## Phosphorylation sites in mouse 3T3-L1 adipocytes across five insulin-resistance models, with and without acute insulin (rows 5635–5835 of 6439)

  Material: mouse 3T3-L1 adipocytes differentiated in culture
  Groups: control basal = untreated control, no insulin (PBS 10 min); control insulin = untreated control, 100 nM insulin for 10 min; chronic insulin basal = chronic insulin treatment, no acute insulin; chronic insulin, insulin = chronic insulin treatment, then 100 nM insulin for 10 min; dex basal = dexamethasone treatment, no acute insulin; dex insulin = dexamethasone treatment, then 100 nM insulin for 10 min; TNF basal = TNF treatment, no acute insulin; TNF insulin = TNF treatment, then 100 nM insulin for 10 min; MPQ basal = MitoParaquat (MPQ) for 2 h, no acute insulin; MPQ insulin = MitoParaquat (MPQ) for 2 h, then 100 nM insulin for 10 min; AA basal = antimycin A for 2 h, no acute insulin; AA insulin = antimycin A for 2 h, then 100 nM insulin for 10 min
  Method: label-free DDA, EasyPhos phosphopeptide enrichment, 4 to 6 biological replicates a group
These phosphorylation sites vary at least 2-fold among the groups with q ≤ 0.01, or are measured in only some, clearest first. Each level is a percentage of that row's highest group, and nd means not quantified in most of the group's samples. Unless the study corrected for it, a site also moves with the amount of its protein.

Gene,Site,Protein id,Name,control basal,control insulin,chronic insulin basal,"chronic insulin, insulin",dex basal,dex insulin,TNF basal,TNF insulin,MPQ basal,MPQ insulin,AA basal,AA insulin
Tns1,S1451,E9Q0S6,Tensin-1,66,76,74,84,68,100,41,41,61,72,57,60
Pdzd2,S694,E9Q1M1,PDZ domain-containing protein 2,100,37,19,23,nd,nd,27,nd,75,48,34,45
Gigyf2,S650,Q6Y7W8,GRB10-interacting GYF protein 2,nd,41,36,41,nd,nd,87,100,nd,35,nd,38
Phip,S1281 and/or S1283,Q8VDD9,PH-interacting protein,100,84,44,43,81,77,87,97,83,68,77,78
Kat6a,S1001,Q8BZ21,Histone acetyltransferase KAT6A,82,63,36,nd,100,68,75,64,74,65,64,69
Srsf11,S477,E9Q6E5,Serine and arginine-rich splicing factor 11,78,65,56,42,100,80,70,50,81,74,77,86
Prrc2b,S621,Q7TPM1,Protein PRRC2B,57,45,71,72,61,51,100,72,66,65,66,58
Agap1,S840,Q8BXK8,"Arf-GAP with GTPase, ANK repeat and PH domain-containing protein 1",47,nd,nd,nd,80,100,43,40,45,nd,46,nd
Kif16b,S566,B1AVY7,Kinesin-like protein KIF16B,62,92,nd,55,nd,55,67,100,57,80,43,63
Mark3,S469,Q03141,MAP/microtubule affinity-regulating kinase 3,100,57,41,44,50,49,63,60,81,53,60,52
Itgb1bp1,T38,O35671,Integrin beta-1-binding protein 1,64,28,63,34,97,43,72,26,58,nd,100,41
Rb1cc1,S237 and/or S243,Q9ESK9,RB1-inducible coiled-coil protein 1,84,nd,82,62,36,81,53,nd,76,100,40,nd
Srsf3,S128 and/or S130,P84104,Serine/arginine-rich splicing factor 3,66,48,49,58,100,88,80,60,81,75,99,90
Sin3a,S941,Q60520,Paired amphipathic helix protein Sin3a,100,88,53,45,87,75,nd,79,86,74,77,87
Apc,S2461,Q61315,Adenomatous polyposis coli protein,18,30,41,48,nd,26,nd,36,nd,100,15,23
Cables1,T205,Q9ESJ1,CDK5 and ABL1 enzyme substrate 1,nd,71,nd,nd,nd,100,nd,50,nd,93,nd,50
Zdhhc5,S299,Q8VDZ4,Palmitoyltransferase ZDHHC5,100,94,75,66,56,66,38,44,86,86,83,78
Smarcad1,S37,Q04692,SWI/SNF-related matrix-associated actin-dependent regulator of chromatin subfamily A containing DEAD/H box 1,nd,nd,nd,100,46,16,nd,49,64,nd,48,nd
Rbm7,Y99,Q9CQT2,RNA-binding protein 7,nd,nd,34,100,nd,37,35,35,7,17,10,24
Atn1,S881,O35126,Atrophin-1,64,71,88,100,74,76,67,65,64,83,50,56
Optn,S514,Q8K3K8,Optineurin,nd,nd,nd,nd,nd,nd,52,39,61,46,100,90
Tbc1d2b,T470,Q3U0J8,TBC1 domain family member 2B,nd,100,nd,nd,nd,nd,nd,nd,nd,79,nd,41
Atn1,S107,O35126,Atrophin-1,65,43,84,92,75,55,95,79,81,70,100,73
Pi4k2a,S462,Q2TBE6,Phosphatidylinositol 4-kinase type 2-alpha,51,99,66,70,57,100,43,79,50,85,50,73
Nelfe,S285,P19426,Negative elongation factor E,56,61,47,52,75,76,62,49,69,100,41,43
Flna,T1750,Q8BTM8,Filamin-A,38,100,70,60,45,71,44,72,46,72,57,67
Acap2,S384,Q6ZQK5,"Arf-GAP with coiled-coil, ANK repeat and PH domain-containing protein 2",91,90,93,58,39,45,77,87,96,96,100,81
Fah,T313,P35505,Fumarylacetoacetase,64,66,100,97,90,98,56,47,68,56,74,80
Mecp2,S80,Q9Z2D6,Methyl-CpG-binding protein 2,71,65,58,37,100,84,61,56,71,63,75,70
Ralgapa2,S376,A3KGS3,Ral GTPase-activating protein subunit alpha-2,100,78,99,44,36,39,48,83,80,74,76,83
Bicc1,S637,Q99MQ1,Protein bicaudal C homolog 1,58,51,78,50,nd,nd,nd,100,60,55,73,51
Clta,S104,O08585,Clathrin light chain A,44,40,86,92,72,60,100,73,54,57,56,50
MGI:1916649,S95,Q8K207,Uncharacterized protein C1orf21 homolog,42,59,69,80,100,90,44,52,48,56,88,87
Pcf11,S645,G3X9Z4,Pre-mRNA cleavage complex 2 protein Pcf11,nd,100,nd,nd,nd,62,nd,47,nd,77,nd,42
Nudc,T108,O35685,Nuclear migration protein nudC,47,52,78,90,73,78,100,90,50,54,63,63
Pea15,S61,Q62048,Astrocytic phosphoprotein PEA-15,46,66,55,48,48,45,86,100,84,73,79,57
Cavin2,S333,Q63918,Caveolae-associated protein 2,nd,nd,90,73,nd,nd,25,67,56,100,45,42
Gys1,S647,Q9Z1E4,"Glycogen [starch] synthase, muscle",100,68,46,53,50,41,46,37,68,62,60,71
Purg,S163,Q8R4E6,Purine-rich element-binding protein gamma,89,98,78,59,67,63,55,50,100,55,96,89
Eeig2,S197,Q8BQS4,EEIG family member 2,nd,47,nd,nd,nd,49,nd,100,nd,44,nd,46
Araf,S257,P04627,Serine/threonine-protein kinase A-Raf,nd,35,nd,nd,55,29,51,59,nd,17,90,100
Mtfr1,S119,Q99MB2,Mitochondrial fission regulator 1,nd,nd,nd,nd,61,35,nd,nd,nd,nd,100,86
Sox5,T413,P35710,Transcription factor SOX-5,56,75,39,39,86,89,36,59,40,100,45,54
Resf1,S1480,Q5DTW7,Retroelement silencing factor 1,38,69,43,46,55,64,100,nd,38,66,39,51
Slain2,S378,Q8CI08,SLAIN motif-containing protein 2,85,41,99,100,78,54,91,76,90,79,80,44
Nsrp1,S33,Q5NCR9,Nuclear speckle splicing regulatory protein 1,43,46,100,88,81,56,97,91,75,40,86,89
Zc3h13,S242,E9Q784,Zinc finger CCCH domain-containing protein 13,60,50,70,68,100,82,63,51,86,79,82,71
Cdk14,S24,O35495,Cyclin-dependent kinase 14,100,79,42,39,59,40,80,79,86,76,79,88
Srsf3,S126,P84104,Serine/arginine-rich splicing factor 3,70,47,59,61,96,88,87,66,78,73,100,85
Atp11c,S1105,Q9QZW0,Phospholipid-transporting ATPase 11C,100,92,66,47,66,65,59,79,94,82,88,97
Cdv3,S131,Q4VAA2,Protein CDV3,63,49,100,95,81,63,99,82,63,61,82,75
Srsf2,S191,Q62093,Serine/arginine-rich splicing factor 2,53,48,63,66,100,84,98,86,67,64,92,75
Aldh1a7,S3,O35945,"Aldehyde dehydrogenase, cytosolic 1",100,91,54,57,89,90,47,52,75,77,72,66
Mdm2,S185,P23804,E3 ubiquitin-protein ligase Mdm2,51,98,59,100,50,89,49,64,61,96,42,56
Atrx,T1514,Q61687,Transcriptional regulator ATRX,nd,nd,nd,nd,58,59,100,nd,42,nd,81,43
Amotl2,S54,Q8K371,Angiomotin-like protein 2,69,nd,78,84,37,nd,100,87,66,67,57,53
Selenbp1/Selenbp2,Y105,P17563,Methanethiol oxidase,nd,nd,66,82,45,44,58,64,nd,nd,100,nd
Cdk13,S421 and/or S423 and/or S425,Q69ZA1,Cyclin-dependent kinase 13,49,43,36,43,100,89,99,59,63,61,67,52
Map4k4,S848,P97820,Mitogen-activated protein kinase kinase kinase kinase 4,42,nd,nd,46,28,11,nd,nd,nd,nd,57,100
Epb41l1,S677,Q9Z2H5,Band 4.1-like protein 1,100,84,87,84,38,49,70,51,82,90,98,90
Setd1b,S1678,Q8CFT2,Histone-lysine N-methyltransferase SETD1B,80,100,50,38,67,85,64,75,82,92,70,89
Raph1,S197,F2Z3U3,Ras association (RalGDS/AF-6) and pleckstrin homology domains 1,nd,53,74,100,37,58,47,nd,nd,nd,nd,nd
Flnb,S2478,Q80X90,Filamin-B,64,53,100,94,54,55,82,83,38,50,45,47
Vamp3,S15,P63024,Vesicle-associated membrane protein 3,58,48,62,78,70,78,77,100,64,65,82,80
Rnf113a1,S251,Q8R3P8,Ring finger protein 113A1,49,38,69,58,69,53,100,80,53,54,62,50
Psmd4,T250,O35226,26S proteasome non-ATPase regulatory subunit 4,65,59,100,77,58,46,67,59,66,65,64,56
Med12,S699,A2AGH6,Mediator of RNA polymerase II transcription subunit 12,99,97,60,60,61,70,39,71,93,78,83,100
Fbn1,S2704,Q61554,Fibrillin-1,60,66,64,71,69,48,99,100,80,81,83,73
Ndrg1,S344,Q62433,Protein NDRG1,nd,nd,nd,nd,nd,nd,nd,nd,nd,100,44,nd
Tle3,S245,Q08122,Transducin-like enhancer protein 3,nd,80,98,100,nd,nd,nd,50,45,91,13,64
Rapgef2,S1079,Q8CHG7,Rap guanine nucleotide exchange factor 2,100,91,41,49,49,80,74,91,89,76,66,77
P33monox,T175,Q9DBN4,Putative monooxygenase p33MONOX,77,60,73,100,53,44,73,54,75,86,92,52
Usp8,S153,Q80U87,Ubiquitin carboxyl-terminal hydrolase 8,82,79,66,51,66,65,48,52,77,68,95,100
Basp1,T132,Q91XV3,Brain acid soluble protein 1,61,50,80,75,57,35,90,100,75,73,81,70
Sipa1l2,T1653,Q80TE4,Signal-induced proliferation-associated 1-like protein 2,93,29,100,nd,36,33,96,85,90,nd,68,46
Fxr1,Y506,Q61584,RNA-binding protein FXR1,37,12,59,50,nd,77,nd,71,26,34,100,38
Ahnak,S4184,E9Q616,AHNAK nucleoprotein,63,72,84,80,37,38,83,79,65,100,81,97
Golgb1,S1794,E9PVZ8,Golgin B1,54,45,76,69,100,80,36,43,53,64,73,38
Kif7,S662,B7ZNG0,Kinesin-like protein KIF7,87,100,86,nd,38,nd,88,93,80,90,88,93
Thrap3,S268,Q569Z6,Thyroid hormone receptor-associated protein 3,53,43,63,63,100,89,74,62,73,65,83,69
Irf2bp2,S389,E9Q1P8,Interferon regulatory factor 2-binding protein 2,81,61,91,98,45,52,100,75,79,71,88,64
Pds5b,S1162,Q4VA53,Sister chromatid cohesion protein PDS5 homolog B,100,76,69,48,61,46,70,65,91,65,76,77
Srsf2,S189,Q62093,Serine/arginine-rich splicing factor 2,52,49,64,66,100,81,98,82,69,64,95,76
Golga3,S282,P55937,Golgin subfamily A member 3,100,26,69,16,nd,nd,nd,nd,21,48,nd,nd
Tsnax,S33,Q9QZE7,Translin-associated protein X,66,70,96,100,44,52,87,79,60,55,54,49
Srcap,T583,A0A087WQ44,Snf2-related CREBBP activator protein,100,47,61,75,76,40,48,54,90,47,90,71
Tob2,S255,Q9JM55,Protein Tob2,63,58,52,66,72,100,36,46,46,45,43,43
Ufl1,S752 and/or S753,Q8CCJ3,E3 UFM1-protein ligase 1,68,71,100,79,49,44,71,43,56,53,88,69
Cep170,S872,Q6A065,Centrosomal protein of 170 kDa,65,58,86,100,57,46,53,52,66,57,38,38
Foxk1,S458,P42128,Forkhead box protein K1,56,84,59,72,36,67,76,100,52,76,37,64
Elmo2,S535,Q8BHL5,Engulfment and cell motility protein 2,91,98,66,81,43,41,77,100,67,63,62,90
Skic2,S240,Q6NZR5,Superkiller complex protein 2,100,90,44,43,67,64,51,57,84,70,82,83
Tnks1bp1,S911,P58871,182 kDa tankyrase-1-binding protein,59,50,100,90,81,69,58,55,50,51,62,64
Atxn2l,T31,Q7TQH0,Ataxin-2-like protein,nd,nd,39,100,nd,27,nd,nd,16,nd,nd,nd
Tcf20,S612,Q9EPQ8,Transcription factor 20,91,85,93,94,60,50,98,85,97,88,100,84
Atxn2l,T505,Q7TQH0,Ataxin-2-like protein,58,78,94,100,57,69,75,81,49,64,58,64
Pc,S293,Q05920,"Pyruvate carboxylase, mitochondrial",100,88,82,74,86,92,46,51,90,89,89,87
Pcm1,S957,Q9R0L6,Pericentriolar material 1 protein,70,46,90,86,100,87,95,56,76,68,80,69
Anapc1,S1347,P53995,Anaphase-promoting complex subunit 1,96,100,38,47,45,56,69,85,74,69,62,80
Yy1,S120,Q00899,Transcriptional repressor protein YY1,47,49,100,100,81,81,79,63,58,64,61,60
Cyb5b,S16,Q9CQX2,Cytochrome b5 type B,58,50,58,77,100,82,65,44,64,64,74,55
Trim2,T431,Q9ESN6,Tripartite motif-containing protein 2,78,nd,nd,59,37,41,85,100,nd,71,61,66
Cdc42bpb,S1007,Q7TT50,Serine/threonine-protein kinase MRCK beta,100,88,56,59,44,44,52,63,79,84,76,76
Thrap3,Y293,Q569Z6,Thyroid hormone receptor-associated protein 3,21,nd,33,nd,100,100,64,15,52,60,62,89
Srsf5,S250,O35326,Serine/arginine-rich splicing factor 5,63,50,54,60,100,87,92,76,64,67,74,62
Cep170b,S881,Q80U49,Centrosomal protein of 170 kDa protein B,nd,nd,43,nd,nd,nd,100,nd,92,nd,nd,nd
Optn,Y537,Q8K3K8,Optineurin,76,nd,100,nd,78,nd,nd,nd,48,nd,95,nd
Acaca,S1258 and/or S1262,Q5SWU9,Acetyl-CoA carboxylase 1,91,100,55,56,39,50,45,58,71,78,61,69
Srsf9,S190,Q9D0B0,Serine/arginine-rich splicing factor 9,61,40,94,86,100,92,96,78,58,66,84,47
Taf7,S256,Q9R1C0,Transcription initiation factor TFIID subunit 7,70,56,95,100,73,40,79,73,80,71,85,74
Usp42,S936,B2RQC2,Ubiquitin carboxyl-terminal hydrolase 42,68,63,59,61,51,46,100,93,64,58,62,75
Tsc22d4,T223,Q9EQN3,TSC22 domain family protein 4,76,55,69,100,45,59,94,78,74,81,65,55
Sipa1l1,S1410 and/or S1412,Q8C0T5,Signal-induced proliferation-associated 1-like protein 1,51,54,100,100,51,42,78,77,51,44,58,52
Pnpla7,S1280,A2AJ88,Patatin-like phospholipase domain-containing protein 7,100,61,nd,nd,39,17,36,30,61,26,52,69
Plin4,S1136,O88492,Perilipin-4,nd,85,nd,38,nd,36,nd,71,nd,100,nd,56
Gab1,S355,Q9QYY0,GRB2-associated-binding protein 1,85,89,89,100,48,84,84,73,52,94,64,65
Pds5b,S1166,Q4VA53,Sister chromatid cohesion protein PDS5 homolog B,100,86,67,53,58,50,67,63,94,59,73,69
Esyt2,T677,Q3TZZ7,Extended synaptotagmin-2,25,nd,16,13,nd,100,nd,34,25,24,nd,35
Pum2,S102,Q80U58,Pumilio homolog 2,73,89,62,100,66,82,57,89,67,86,39,59
Ep300,S1037,B2RWS6,Histone acetyltransferase p300,89,78,53,50,100,90,59,67,77,57,78,79
Mdm2,S183,P23804,E3 ubiquitin-protein ligase Mdm2,42,90,52,90,41,100,41,83,66,78,41,56
Peak1,S785,Q69Z38,Inactive tyrosine-protein kinase PEAK1,74,68,100,57,nd,nd,82,92,63,72,47,43
Ahnak,T4950,E9Q616,AHNAK nucleoprotein,74,86,80,100,47,79,94,91,73,100,75,89
Nck1,T89,Q99M51,SH2/SH3 adapter protein Nck1,51,80,50,49,38,73,95,100,51,100,39,63
Cep85,S16,Q8BMK0,Centrosomal protein of 85 kDa,73,64,80,100,96,80,91,73,66,76,58,49
Gphn,T265,Q8BUV3,Gephyrin,nd,100,nd,nd,nd,nd,39,nd,nd,nd,nd,nd
Wdr81,S665,Q5ND34,WD repeat-containing protein 81,100,64,79,47,82,53,71,70,99,53,99,76
Ei24,S326 and/or S330,Q61070,Etoposide-induced protein 2.4,83,100,79,64,41,53,80,97,80,78,75,83
Prp4k,S366 and/or S368,Q61136,Serine/threonine-protein kinase PRP4 homolog,100,84,58,38,68,50,43,47,77,60,70,79
Abcc4,T646,E9Q236,ATP-binding cassette sub-family C member 4,80,74,44,63,76,100,38,56,68,73,54,68
Pikfyve,T477,Q9Z1T6,1-phosphatidylinositol 3-phosphate 5-kinase,nd,nd,60,59,47,50,67,75,93,nd,91,100
Adcy9,S1332,P51830,Adenylate cyclase type 9,87,74,61,46,100,77,49,nd,88,72,83,80
Map1a,S899,Q9QYR6,Microtubule-associated protein 1A,22,nd,80,100,nd,25,84,67,25,63,53,55
Brd4,S1086,Q9ESU6,Bromodomain-containing protein 4,58,42,62,66,100,73,66,65,60,58,64,58
Zc3h13,T363,E9Q784,Zinc finger CCCH domain-containing protein 13,63,43,56,53,100,82,79,58,77,59,71,61
Osbp,S238,Q3B7Z2,Oxysterol-binding protein 1,71,56,39,40,94,100,70,77,55,50,65,66
Arhgef12,S41,Q8R4H2,Rho guanine nucleotide exchange factor 12,78,94,100,94,78,77,78,90,71,63,50,57
Tcf12,S142,Q61286,Transcription factor 12,nd,89,38,nd,nd,91,nd,67,nd,100,nd,55
Hspb1,S87 and/or S90,P14602,Heat shock protein beta-1,93,59,42,40,100,88,65,55,72,51,66,66
Osbpl8,S314,B9EJ86,Oxysterol-binding protein-related protein 8,74,56,100,54,nd,45,nd,49,62,56,65,56
Sash1,S130,P59808,SAM and SH3 domain-containing protein 1,68,48,69,67,100,71,77,65,61,43,55,48
Numa1,S1951,E9Q7G0,Nuclear mitotic apparatus protein 1,nd,81,nd,nd,nd,100,nd,43,nd,65,nd,76
Prkar2b,S112,P31324,cAMP-dependent protein kinase type II-beta regulatory subunit,100,83,64,60,66,87,56,46,86,87,93,77
Agfg1,S293,Q8K2K6,Arf-GAP domain and FG repeat-containing protein 1,nd,nd,nd,nd,37,nd,nd,nd,nd,nd,95,100
Pid1,S214,Q3UBG2,"PTB-containing, cubilin and LRP1-interacting protein",66,55,60,61,63,50,77,46,65,70,100,60
Ubap2l,S474,Q80X50,Ubiquitin-associated protein 2-like,39,54,58,93,76,85,69,70,66,100,54,66
Adam17,S788,Q9Z0F8,Disintegrin and metalloproteinase domain-containing protein 17,nd,100,nd,nd,nd,nd,nd,nd,nd,62,nd,50
Trip12,S310,G5E870,E3 ubiquitin-protein ligase TRIP12,100,89,70,56,61,46,69,64,90,70,88,92
Hdgfl2,S603,Q3UMU9,Hepatoma-derived growth factor-related protein 2,59,52,51,44,80,71,89,100,69,72,68,61
Dlg5,S1263,E9Q9R9,Disks large homolog 5,94,63,43,60,57,54,71,64,94,73,100,88
Setd1b,T1937,Q8CFT2,Histone-lysine N-methyltransferase SETD1B,70,75,98,100,59,49,74,64,67,65,76,67
Pnn,S666,O35691,Pinin,63,59,54,42,87,89,77,83,90,89,86,100
Trip12,S312,G5E870,E3 ubiquitin-protein ligase TRIP12,100,83,60,48,60,50,62,64,86,60,76,84
Epb41l1,S650,Q9Z2H5,Band 4.1-like protein 1,100,82,64,81,45,45,59,64,77,86,87,94
Trip10,S507,Q8CJ53,Cdc42-interacting protein 4,nd,nd,nd,nd,nd,100,nd,nd,nd,nd,nd,21
Plekhh3,T60,Q8VCE9,Pleckstrin homology domain-containing family H member 3,nd,nd,60,38,63,nd,62,nd,100,nd,63,55
Pkm,S100,P52480,Pyruvate kinase PKM,100,84,75,77,nd,49,39,nd,83,64,67,70
Sipa1l2,S1482,Q80TE4,Signal-induced proliferation-associated 1-like protein 2,55,71,100,nd,nd,27,nd,57,nd,14,nd,nd
Basp1,S128,Q91XV3,Brain acid soluble protein 1,23,31,22,100,53,22,nd,nd,nd,63,60,47
Tcf20,S603,Q9EPQ8,Transcription factor 20,91,86,93,93,60,50,98,85,95,87,100,84
Ulk1,T635,O70405,Serine/threonine-protein kinase ULK1,53,79,47,58,84,69,44,62,58,43,100,97
Emilin1,T238,Q99K41,EMILIN-1,nd,nd,nd,17,58,60,nd,nd,52,68,nd,100
Slc38a10,S887,Q5I012,Solute carrier family 38 member 10,95,86,71,60,61,47,96,100,85,66,85,84
Bclaf1,S196,Q8K019,Bcl-2-associated transcription factor 1,63,60,61,50,100,89,72,67,83,62,93,80
Znf423,S1168,Q80TS5,Zinc finger protein 423,100,79,55,43,41,42,58,60,99,89,97,98
Itga6,S1050,Q61739,Integrin alpha-6,nd,nd,nd,nd,100,71,nd,41,nd,nd,nd,nd
Epb41l1,S671,Q9Z2H5,Band 4.1-like protein 1,84,86,63,63,73,44,50,64,93,76,76,100
Pitpnm1,S300,O35954,Membrane-associated phosphatidylinositol transfer protein 1,100,83,73,65,50,51,45,64,82,73,73,86
Kif13a,S1481,Q9EQW7,Kinesin-like protein KIF13A,100,75,63,79,50,46,84,80,84,69,77,67
Washc2,T322,Q6PGL7,WASH complex subunit 2,50,45,80,83,73,54,100,78,68,67,68,63
Etfa,S140,Q99LC5,"Electron transfer flavoprotein subunit alpha, mitochondrial",64,65,78,77,100,84,59,50,59,52,65,41
Arhgef6,T649,Q8K4I3,Rho guanine nucleotide exchange factor 6,52,67,nd,67,77,100,74,96,nd,88,39,43
Cep170,S1529,Q6A065,Centrosomal protein of 170 kDa,45,nd,49,58,25,nd,46,18,100,71,nd,39
Ahnak,S1535,E9Q616,AHNAK nucleoprotein,71,70,81,74,64,48,92,69,77,76,100,92
Mapk8ip3,S586,Q9ESN9,C-Jun-amino-terminal kinase-interacting protein 3,53,100,20,33,24,79,16,64,30,89,nd,61
Taf3,T339,Q5HZG4,Transcription initiation factor TFIID subunit 3,54,nd,nd,nd,97,100,66,nd,52,nd,39,48
Cdc42ep4,S136,Q9JM96,Cdc42 effector protein 4,72,45,56,45,79,43,100,69,96,70,86,44
Prrc2c,S1516,Q3TLH4,Protein PRRC2C,54,46,47,42,100,91,70,66,70,67,69,61
Cdk13,S359 and/or S361,Q69ZA1,Cyclin-dependent kinase 13,81,75,66,46,100,83,61,53,81,77,76,93
Cog3,S525,Q8CI04,Conserved oligomeric Golgi complex subunit 3,67,72,51,47,68,68,59,71,62,62,87,100
Ino80d,S227,Q66JY2,INO80 complex subunit D,59,49,nd,44,nd,100,nd,nd,74,75,58,59
Mrtfb,S209,P59759,Myocardin-related transcription factor B,49,45,73,100,63,64,64,72,58,65,59,57
Irs1,T497,P35569,Insulin receptor substrate 1,nd,100,nd,nd,nd,46,nd,nd,nd,nd,nd,nd
Gramd1b,T585,Q80TI0,Protein Aster-B,31,67,20,15,nd,37,nd,51,31,100,17,65
Cyb5b,S19,Q9CQX2,Cytochrome b5 type B,65,50,58,77,100,82,65,44,64,66,74,55
Rps11,S74 and/or T78,P62281,Small ribosomal subunit protein uS17,42,85,62,75,53,100,48,54,56,86,46,72
Myh10,S1938,Q61879,Myosin-10,nd,86,22,59,nd,nd,nd,nd,25,100,nd,67
Prkd3,S41,Q8K1Y2,Serine/threonine-protein kinase D3,85,94,nd,nd,nd,26,50,80,100,nd,52,nd
Nherf1,S297,P70441,Na(+)/H(+) exchange regulatory cofactor NHE-RF1,52,54,67,53,87,100,66,61,42,60,57,51
Eif4g1,T212,Q6NZJ6,Eukaryotic translation initiation factor 4 gamma 1,78,85,84,100,82,82,86,69,65,66,39,nd
Tcof1,S83,O08784,Treacle protein,nd,41,100,67,nd,41,nd,nd,61,39,68,nd
Gadd45gip1,S39,Q9CR59,Large ribosomal subunit protein mL64,65,44,50,52,100,72,55,48,58,57,65,65
Ralgapa1,S772,Q6GYP7,Ral GTPase-activating protein subunit alpha-1,79,93,41,64,80,84,57,100,73,83,55,77
Grwd1,S119 and/or S122,Q810D6,Glutamate-rich WD repeat-containing protein 1,49,58,80,82,95,88,100,64,62,70,74,60
Ttc39b,S27,Q8BYY4,Tetratricopeptide repeat protein 39B,43,100,nd,67,nd,62,nd,78,nd,97,nd,73
Slc4a7,S275,Q8BTY2,Sodium bicarbonate cotransporter 3,75,39,53,40,61,55,67,43,61,47,100,74
Tnk2,T104,O54967,Activated CDC42 kinase 1,100,79,61,39,nd,nd,46,43,76,54,56,67
Washc2,S1134,Q6PGL7,WASH complex subunit 2,nd,65,11,38,49,100,nd,33,30,96,nd,43
Cdk13,S316,Q69ZA1,Cyclin-dependent kinase 13,98,81,59,43,100,76,53,49,83,70,71,89
FAM120A,S382,Q6A0A9,Constitutive coactivator of PPAR-gamma-like protein 1,90,100,47,67,44,49,49,62,78,72,71,79
Arhgef18,S1359,Q6P9R4,Rho guanine nucleotide exchange factor 18,nd,48,nd,nd,nd,100,nd,38,nd,62,nd,nd